## Plasma metabolites in female and male slow-aging mouse models (Snell dwarf, global and liver GHR knockout, PAPPA knockout), positive-mode LC-MS

Blood plasma was taken from young adult mice after a 4-hour fast and profiled by reversed-phase LC-MS in positive ion mode. Each mouse line is paired with its own control: Snell dwarf mice, which carry a Pit1 mutation and lack pituitary growth hormone, prolactin and TSH, against normal littermates; mice lacking the growth hormone receptor everywhere or only in liver (Cre-mediated) against wild-type or Cre-negative controls; and PAPPA knockouts, which lack the protease that frees IGF-1 from its binding protein IGFBP4, against heterozygotes. Snell dwarf, global GHR knockout and PAPPA knockout mice are long-lived, so the comparison asks which plasma changes they share.

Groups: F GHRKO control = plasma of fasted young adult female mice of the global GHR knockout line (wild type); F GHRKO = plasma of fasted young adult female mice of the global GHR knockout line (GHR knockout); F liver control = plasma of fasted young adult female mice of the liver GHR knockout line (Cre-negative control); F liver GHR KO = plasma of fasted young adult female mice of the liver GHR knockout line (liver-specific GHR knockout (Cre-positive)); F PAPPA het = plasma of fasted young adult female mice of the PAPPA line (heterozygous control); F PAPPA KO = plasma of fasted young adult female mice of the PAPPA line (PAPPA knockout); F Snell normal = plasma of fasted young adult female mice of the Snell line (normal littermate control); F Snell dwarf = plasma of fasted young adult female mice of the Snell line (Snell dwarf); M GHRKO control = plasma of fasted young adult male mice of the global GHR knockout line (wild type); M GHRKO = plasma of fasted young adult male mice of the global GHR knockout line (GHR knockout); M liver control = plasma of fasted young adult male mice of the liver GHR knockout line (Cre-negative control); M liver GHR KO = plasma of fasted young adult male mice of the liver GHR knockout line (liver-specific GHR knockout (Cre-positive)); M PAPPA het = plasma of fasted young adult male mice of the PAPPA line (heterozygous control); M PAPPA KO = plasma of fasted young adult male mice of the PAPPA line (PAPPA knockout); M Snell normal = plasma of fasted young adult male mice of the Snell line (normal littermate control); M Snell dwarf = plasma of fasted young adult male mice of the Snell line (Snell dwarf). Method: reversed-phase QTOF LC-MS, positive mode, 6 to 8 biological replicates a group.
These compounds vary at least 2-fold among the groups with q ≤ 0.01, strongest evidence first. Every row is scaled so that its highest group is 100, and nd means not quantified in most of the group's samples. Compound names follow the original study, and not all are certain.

molecule	F GHRKO control	F GHRKO	F liver control	F liver GHR KO	F PAPPA het	F PAPPA KO	F Snell normal	F Snell dwarf	M GHRKO control	M GHRKO	M liver control	M liver GHR KO	M PAPPA het	M PAPPA KO	M Snell normal	M Snell dwarf
Thymidine	29	22	100	64	53	57	20	15	35	51	82	72	80	78	21	19
Pipecolic acid	39	29	7	8	7	7	6	19	12	100	8	7	6	8	9	22
Glutathione disulfide	17	24	63	100	16	15	9	5	31	25	23	21	24	15	13	5
Butyrylcarnitine (tentative)	98	100	35	68	35	46	40	12	42	49	40	75	38	46	30	20
Isovalerylcarnitine (tentative)	34	34	27	28	68	56	42	18	40	33	33	46	69	100	33	20
Creatine	84	58	75	77	39	32	76	37	100	56	100	94	32	29	85	38
Sarcosine	82	61	72	73	50	43	77	41	93	55	93	100	33	36	79	46
1-Methylnicotinamide	53	32	54	32	56	53	40	82	26	44	23	36	32	34	22	100
Hexanoylcarnitine (tentative)	67	100	55	74	62	95	52	26	71	61	66	95	59	84	37	35
Epinephrine	45	50	55	44	97	42	88	16	81	29	49	77	89	39	100	18
5-Hydroxytryptophan	44	21	60	51	100	90	81	43	34	22	63	62	61	34	80	25
Lysine	69	41	81	55	81	88	100	39	63	53	53	58	66	58	54	40
N-Acetyltryptophan	71	80	56	80	59	77	42	61	54	100	70	96	42	48	34	80
Norepinephrine	52	100	27	21	33	37	24	41	31	48	28	21	28	24	27	38
Choline	64	39	73	85	67	74	100	42	79	54	58	56	90	75	86	46
DG 16:0_16:0	40	100	42	64	34	36	19	28	20	46	35	26	24	45	20	24
Pyridoxal	76	46	64	62	78	81	100	64	81	48	51	71	77	69	79	64
N-Acetylphenylalanine	57	61	48	52	71	100	96	79	36	60	34	55	41	75	45	91
3-Hydroxybenzaldehyde	54	68	42	67	48	52	42	100	28	58	28	61	31	16	37	72
LPE 18:0	42	49	71	66	57	100	36	18	54	54	35	39	53	51	48	37
4-Pyridoxic acid	44	57	25	70	44	39	34	100	29	50	38	83	21	30	39	80
Glucose	65	40	58	69	65	55	71	34	100	31	78	88	82	51	81	42
Pantothenic acid	44	61	50	33	79	43	100	40	36	41	32	59	31	39	26	48
Valine	65	53	68	74	61	57	81	59	100	42	68	77	69	59	68	60
Ornithine	74	68	74	91	67	77	79	63	59	54	51	98	49	56	100	75

Creatine and sarcosine are lower in Snell dwarf and global GHR knockout mice than in their controls in both sexes, whereas PAPPA knockouts differ little from heterozygotes. Thymidine is high in both genotypes of the liver GHR knockout and PAPPA lines, so its pattern follows the mouse line or processing batch rather than the mutation. Oxidized glutathione peaks in females of the liver GHR knockout line regardless of genotype.